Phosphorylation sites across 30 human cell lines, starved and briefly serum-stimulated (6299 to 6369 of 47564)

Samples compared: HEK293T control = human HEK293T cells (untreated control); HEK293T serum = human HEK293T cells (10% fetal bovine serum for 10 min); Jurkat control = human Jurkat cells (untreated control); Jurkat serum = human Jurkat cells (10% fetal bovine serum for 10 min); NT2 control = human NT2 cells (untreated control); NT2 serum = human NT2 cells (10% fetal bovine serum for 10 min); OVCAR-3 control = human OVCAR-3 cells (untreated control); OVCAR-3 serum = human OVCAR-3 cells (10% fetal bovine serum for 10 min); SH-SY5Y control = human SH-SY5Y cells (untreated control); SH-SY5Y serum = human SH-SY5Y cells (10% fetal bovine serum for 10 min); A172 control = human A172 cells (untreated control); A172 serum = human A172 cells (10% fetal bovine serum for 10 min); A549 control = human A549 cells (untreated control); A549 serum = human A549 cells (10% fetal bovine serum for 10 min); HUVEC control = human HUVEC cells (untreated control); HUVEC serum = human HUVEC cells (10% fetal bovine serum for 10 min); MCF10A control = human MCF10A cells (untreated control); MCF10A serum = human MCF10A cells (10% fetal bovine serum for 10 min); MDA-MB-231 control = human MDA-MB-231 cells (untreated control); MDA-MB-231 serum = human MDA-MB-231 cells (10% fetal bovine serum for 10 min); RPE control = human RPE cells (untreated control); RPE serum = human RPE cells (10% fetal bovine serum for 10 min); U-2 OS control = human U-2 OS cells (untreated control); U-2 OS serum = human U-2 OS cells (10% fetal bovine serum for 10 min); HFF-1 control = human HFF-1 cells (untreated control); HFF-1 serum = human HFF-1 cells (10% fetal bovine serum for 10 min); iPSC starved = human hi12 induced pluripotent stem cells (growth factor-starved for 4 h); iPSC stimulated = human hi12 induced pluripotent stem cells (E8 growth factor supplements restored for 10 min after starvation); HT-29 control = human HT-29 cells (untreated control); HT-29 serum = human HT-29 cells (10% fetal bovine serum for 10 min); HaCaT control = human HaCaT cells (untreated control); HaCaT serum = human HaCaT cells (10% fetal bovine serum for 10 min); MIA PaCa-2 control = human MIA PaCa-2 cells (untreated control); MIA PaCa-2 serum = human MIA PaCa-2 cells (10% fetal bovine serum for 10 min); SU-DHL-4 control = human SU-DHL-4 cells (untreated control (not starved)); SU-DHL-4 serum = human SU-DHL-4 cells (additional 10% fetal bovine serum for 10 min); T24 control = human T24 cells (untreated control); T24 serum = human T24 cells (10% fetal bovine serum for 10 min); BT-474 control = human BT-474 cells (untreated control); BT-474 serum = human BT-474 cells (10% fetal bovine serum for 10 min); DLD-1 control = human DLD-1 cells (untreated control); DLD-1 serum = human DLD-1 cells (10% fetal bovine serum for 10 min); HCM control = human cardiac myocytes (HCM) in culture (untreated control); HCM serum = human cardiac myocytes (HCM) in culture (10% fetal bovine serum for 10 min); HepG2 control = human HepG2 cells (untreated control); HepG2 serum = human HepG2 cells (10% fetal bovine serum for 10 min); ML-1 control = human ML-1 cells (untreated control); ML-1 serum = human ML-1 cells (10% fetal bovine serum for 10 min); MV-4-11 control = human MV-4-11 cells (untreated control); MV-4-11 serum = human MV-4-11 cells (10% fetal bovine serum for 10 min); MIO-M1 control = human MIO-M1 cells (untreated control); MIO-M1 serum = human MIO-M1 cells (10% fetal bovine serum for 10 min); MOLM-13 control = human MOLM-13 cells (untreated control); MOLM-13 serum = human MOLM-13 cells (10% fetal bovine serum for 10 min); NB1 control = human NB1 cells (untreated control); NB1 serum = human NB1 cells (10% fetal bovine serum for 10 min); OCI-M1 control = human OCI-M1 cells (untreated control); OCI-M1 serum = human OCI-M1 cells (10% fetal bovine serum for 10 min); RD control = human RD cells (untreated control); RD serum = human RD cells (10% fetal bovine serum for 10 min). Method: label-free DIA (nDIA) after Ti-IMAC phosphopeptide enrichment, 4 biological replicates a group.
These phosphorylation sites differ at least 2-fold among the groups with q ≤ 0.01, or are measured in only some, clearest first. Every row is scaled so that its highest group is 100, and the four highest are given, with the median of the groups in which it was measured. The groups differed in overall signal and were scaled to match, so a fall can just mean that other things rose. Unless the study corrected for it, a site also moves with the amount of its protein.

HGSNAT S243 – Heparan-alpha-glucosaminide N-acetyltransferase [Q68CP4] — HCM serum (100), A172 serum (75), MV-4-11 serum (59), MIO-M1 serum (59), median of 38 (21)
PKN3 T860 – Serine/threonine-protein kinase N3 [Q6P5Z2] — HEK293T serum (100), HEK293T control (73), A172 serum (65), A172 control (64), median of 46 (12)
ARHGEF40 T1074 – Rho guanine nucleotide exchange factor 40 [Q8TER5] — U-2 OS control (100), HFF-1 control (80), HCM control (76), T24 control (61), median of 50 (8)
ARMC1 S260 – Armadillo repeat-containing protein 1 [Q9NVT9] — Jurkat serum (100), Jurkat control (79), SU-DHL-4 control (75), SU-DHL-4 serum (62), median of 50 (22)
ASH1L S1748 – Histone-lysine N-methyltransferase ASH1L [Q9NR48] — NB1 serum (100), HEK293T control (87), MCF10A control (74), SH-SY5Y control (70), median of 38 (29)
BCL11B T417 – B-cell lymphoma/leukemia 11B [Q9C0K0] — Jurkat control (100), Jurkat serum (90), MCF10A control (<1), ML-1 serum (<1), median of 14 (<1)
KANK1 S325 – KN motif and ankyrin repeat domain-containing protein 1 [Q14678] — HepG2 serum (100), MCF10A control (79), HepG2 control (75), MCF10A serum (68), median of 56 (15)
MTCL1 S1385 – Microtubule cross-linking factor 1 [Q9Y4B5] — HFF-1 serum (100), HFF-1 control (82), HCM control (82), HCM serum (79), median of 56 (13)
RPS27 S11 – Small ribosomal subunit protein eS27 [P42677] — MIA PaCa-2 serum (100), MIA PaCa-2 control (89), HaCaT serum (75), HaCaT control (74), median of 60 (6)
PCM1 S93 – Pericentriolar material 1 protein [Q15154] — A172 serum (100), MCF10A serum (91), A549 serum (88), HUVEC serum (88), median of 60 (16)
ORAI2 S2 – Protein orai-2 [Q96SN7] — SU-DHL-4 control (100), SU-DHL-4 serum (96), HT-29 control (37), HT-29 serum (35), median of 38 (10)
HDLBP S11 – Vigilin [Q00341] — HCM control (100), HCM serum (57), HFF-1 control (38), HFF-1 serum (22), median of 40 (4)
AKAP11 T981 – A-kinase anchor protein 11 [Q9UKA4] — OCI-M1 serum (100), OCI-M1 control (99), MIO-M1 control (70), Jurkat serum (62), median of 60 (14)
WNK1 S599 – Serine/threonine-protein kinase WNK1 [Q9H4A3] — MIO-M1 serum (100), HFF-1 serum (43), HaCaT serum (42), MIA PaCa-2 serum (42), median of 46 (11)
FASTKD2 S708 – FAST kinase domain-containing protein 2, mitochondrial [Q9NYY8] — MIA PaCa-2 serum (100), MIA PaCa-2 control (93), OCI-M1 control (73), A549 control (72), median of 52 (25)
DNAJC14 T635 – DnaJ homolog subfamily C member 14 [Q6Y2X3] — NB1 serum (100), NB1 control (72), OVCAR-3 control (52), OVCAR-3 serum (52), median of 54 (18)
EIF4B S207 – Eukaryotic translation initiation factor 4B [P23588] — HCM control (100), HCM serum (82), HT-29 control (24), BT-474 control (16), median of 58 (3)
AKNA S272 – Microtubule organization protein AKNA [Q7Z591] — SU-DHL-4 serum (100), SU-DHL-4 control (85), Jurkat control (78), Jurkat serum (75), median of 36 (2)
PDCD11 S926 – Protein RRP5 homolog [Q14690] — MCF10A control (100), MCF10A serum (82), ML-1 serum (55), ML-1 control (44), median of 54 (4)
ATXN1L S284 – Ataxin-1-like [P0C7T5] — MIA PaCa-2 control (100), MIA PaCa-2 serum (96), HaCaT serum (93), HT-29 serum (59), median of 24 (10)
BRIP1 S1032 – Fanconi anemia group J protein [Q9BX63] — SH-SY5Y control (100), SH-SY5Y serum (93), HEK293T serum (67), HEK293T control (66), median of 58 (24)
MIS18BP1 S172 – Mis18-binding protein 1 [Q6P0N0] — NT2 control (100), SU-DHL-4 serum (99), SU-DHL-4 control (95), HaCaT control (61), median of 38 (16)
ACSS2 S28 – Acetyl-coenzyme A synthetase, cytoplasmic [Q9NR19] — MOLM-13 serum (100), MOLM-13 control (92), MIO-M1 serum (82), MIO-M1 control (78), median of 46 (1)
EXOSC2 S175 – Exosome complex component RRP4 [Q13868] — HEK293T serum (100), HEK293T control (98), A549 control (70), T24 control (68), median of 42 (23)
ARFGAP2 S364 – ADP-ribosylation factor GTPase-activating protein 2 [Q8N6H7] — HUVEC serum (100), HCM serum (97), OVCAR-3 serum (85), HT-29 control (81), median of 42 (18)
NAV1 S1000 – Neuron navigator 1 [Q8NEY1] — HCM serum (100), NB1 serum (48), RPE serum (47), NB1 control (45), median of 38 (4)
CDC5L T404 – Cell division cycle 5-like protein [Q99459] — MV-4-11 serum (100), MV-4-11 control (82), SU-DHL-4 control (58), SU-DHL-4 serum (55), median of 54 (4)
TMEM139 S155 – Transmembrane protein 139 [Q8IV31] — HT-29 control (100), DLD-1 control (75), HT-29 serum (71), DLD-1 serum (25), median of 22 (6)
PARD3B S1162 – Partitioning defective 3 homolog B [Q8TEW8] — HFF-1 control (100), HFF-1 serum (65), RPE serum (12), RPE control (12), median of 42 (2)
SNRK S162 – SNF-related serine/threonine-protein kinase [Q9NRH2] — HUVEC control (100), HUVEC serum (98), NB1 serum (12), NB1 control (11), median of 32 (1)
MDC1 T1671 – Mediator of DNA damage checkpoint protein 1 [Q14676] — MOLM-13 control (100), MOLM-13 serum (96), OCI-M1 control (72), OCI-M1 serum (69), median of 32 (35)
MIEF1 S59 – Mitochondrial dynamics protein MIEF1 [Q9NQG6] — HepG2 serum (100), MCF10A control (99), HepG2 control (96), MCF10A serum (92), median of 60 (48)
SSRP1 S375 – FACT complex subunit SSRP1 [Q08945] — HEK293T serum (100), SH-SY5Y control (63), NB1 control (60), NT2 serum (60), median of 46 (23)
ESYT2 T701 – Extended synaptotagmin-2 [A0FGR8] — HCM control (100), HUVEC control (76), HFF-1 control (69), RD control (33), median of 40 (10)
DARS1 T52 – Aspartate--tRNA ligase, cytoplasmic [P14868] — HepG2 serum (100), HepG2 control (92), SU-DHL-4 control (35), HEK293T serum (34), median of 60 (18)
CKB T35 – Creatine kinase B-type [P12277] — NB1 control (100), NB1 serum (88), HEK293T serum (32), HEK293T control (25), median of 24 (5)
MAP3K3 S250 – Mitogen-activated protein kinase kinase kinase 3 [Q99759] — MIA PaCa-2 control (100), T24 serum (88), T24 control (81), HEK293T control (80), median of 60 (14)
ATM S2996 – Serine-protein kinase ATM [Q13315] — SU-DHL-4 control (100), RD serum (76), RD control (75), SU-DHL-4 serum (67), median of 46 (11)
MSX2 S63 – Homeobox protein MSX-2 [P35548] — BT-474 control (100), NB1 control (100), BT-474 serum (96), NB1 serum (89), median of 30 (3)
CASS4 S305 – Cas scaffolding protein family member 4 [Q9NQ75] — RD control (100), RD serum (93), MV-4-11 serum (44), MV-4-11 control (38), median of 16 (10)
ARID1B T1325 – AT-rich interactive domain-containing protein 1B [Q8NFD5] — SH-SY5Y control (100), NB1 control (79), HepG2 control (75), SH-SY5Y serum (75), median of 52 (19)
NR1D1 S280 – Nuclear receptor subfamily 1 group D member 1 [P20393] — U-2 OS control (100), A172 control (44), A172 serum (31), Jurkat serum (23), median of 50 (6)
CREB3L2 S191 – Cyclic AMP-responsive element-binding protein 3-like protein 2 [Q70SY1] — HepG2 serum (100), MIO-M1 serum (98), MIO-M1 control (81), OCI-M1 serum (66), median of 44 (17)
PRPF40A S34 – Pre-mRNA-processing factor 40 homolog A [O75400] — SU-DHL-4 serum (100), HepG2 serum (75), SU-DHL-4 control (73), MIA PaCa-2 serum (67), median of 58 (16)
STAU1 S278 – Double-stranded RNA-binding protein Staufen homolog 1 [O95793] — BT-474 control (100), BT-474 serum (74), RD serum (57), MDA-MB-231 control (53), median of 58 (21)
ZNF106 S452 – Zinc finger protein 106 [Q9H2Y7] — ML-1 serum (100), iPSC stimulated (85), MV-4-11 serum (83), MV-4-11 control (77), median of 58 (17)
TRIO S2459 – Triple functional domain protein [O75962] — NB1 serum (100), NB1 control (82), A172 serum (80), HCM serum (60), median of 54 (16)
SPATS2L S338 – SPATS2-like protein [Q9NUQ6] — iPSC stimulated (100), RD control (97), RD serum (97), iPSC starved (96), median of 34 (8)
UBA5 S358 – Ubiquitin-like modifier-activating enzyme 5 [Q9GZZ9] — MIA PaCa-2 serum (100), MCF10A serum (98), MCF10A control (93), MIA PaCa-2 control (86), median of 60 (7)
PDE4DIP S1156 – Myomegalin [Q5VU43] — HFF-1 serum (100), MIO-M1 serum (82), HCM serum (81), MIO-M1 control (70), median of 20 (25)
MAST3 S782 – Microtubule-associated serine/threonine-protein kinase 3 [O60307] — HCM control (100), HCM serum (64), HepG2 control (41), HepG2 serum (36), median of 44 (5)
SVIL S914 – Supervillin [O95425] — HCM serum (100), HCM control (78), HaCaT serum (29), RPE serum (26), median of 52 (3)
TBC1D2B S316 – TBC1 domain family member 2B [Q9UPU7] — HUVEC control (100), HUVEC serum (85), HFF-1 serum (71), HFF-1 control (59), median of 54 (14)
ARHGAP23 S517 – Rho GTPase-activating protein 23 [Q9P227] — HaCaT control (100), A172 serum (92), HUVEC serum (89), iPSC stimulated (82), median of 40 (8)
SIRT1 S590 – NAD-dependent protein deacetylase sirtuin-1 [Q96EB6] — NT2 control (100), NT2 serum (82), SH-SY5Y control (53), SH-SY5Y serum (52), median of 38 (3)
RREB1 S1122 – Ras-responsive element-binding protein 1 [Q92766] — MOLM-13 control (100), MOLM-13 serum (97), OCI-M1 control (73), OCI-M1 serum (67), median of 58 (22)
RBM14 S280 – RNA-binding protein 14 [Q96PK6] — MV-4-11 control (100), MV-4-11 serum (70), U-2 OS control (57), U-2 OS serum (55), median of 46 (16)
UBA1 S816 – Ubiquitin-like modifier-activating enzyme 1 [P22314] — BT-474 control (100), BT-474 serum (93), ML-1 control (39), RPE serum (37), median of 42 (12)
CROCC S512 – Rootletin [Q5TZA2] — HFF-1 control (100), ML-1 control (99), MIO-M1 control (94), ML-1 serum (93), median of 60 (21)
SRRM2 S778 – Serine/arginine repetitive matrix protein 2 [Q9UQ35] — MOLM-13 control (100), MOLM-13 serum (88), MCF10A control (76), HT-29 serum (74), median of 56 (35)
STARD13 S411 – StAR-related lipid transfer protein 13 [Q9Y3M8] — HFF-1 control (100), RPE control (67), A172 control (66), HFF-1 serum (62), median of 52 (16)
EPB41L1 S650 – Band 4.1-like protein 1 [Q9H4G0] — HaCaT control (100), HaCaT serum (95), A549 control (42), A549 serum (27), median of 50 (3)
PHACTR4 S339 – Phosphatase and actin regulator 4 [Q8IZ21] — ML-1 serum (100), DLD-1 serum (100), OVCAR-3 serum (51), U-2 OS serum (47), median of 52 (5)
SAMD4B S271 – Protein Smaug homolog 2 [Q5PRF9] — OVCAR-3 serum (100), OVCAR-3 control (58), HFF-1 serum (52), RD control (37), median of 52 (13)
PCIF1 S19 – mRNA (2'-O-methyladenosine-N(6)-)-methyltransferase [Q9H4Z3] — HT-29 serum (100), HepG2 control (98), HepG2 serum (96), HT-29 control (92), median of 60 (31)
PAG1 S298 – Phosphoprotein associated with glycosphingolipid-enriched microdomains 1 [Q9NWQ8] — SU-DHL-4 serum (100), RD serum (98), SU-DHL-4 control (77), RD control (76), median of 24 (8)
TNIP1 S79 – TNFAIP3-interacting protein 1 [Q15025] — A549 serum (100), U-2 OS serum (73), MDA-MB-231 control (72), RPE control (70), median of 26 (32)
SAMD11 T485 – Sterile alpha motif domain-containing protein 11 [Q96NU1] — NB1 control (100), NB1 serum (75), ML-1 control (51), ML-1 serum (45), median of 20 (3)
TIMELESS S247 – Protein timeless homolog [Q9UNS1] — MV-4-11 control (100), MV-4-11 serum (83), Jurkat serum (27), NT2 serum (23), median of 40 (5)
OSBP S338 – Oxysterol-binding protein 1 [P22059] — HT-29 serum (100), BT-474 serum (90), HT-29 control (87), BT-474 control (84), median of 60 (45)
LSM14B S165 – Protein LSM14 homolog B [Q9BX40] — NB1 control (100), NB1 serum (90), BT-474 control (65), BT-474 serum (58), median of 60 (9)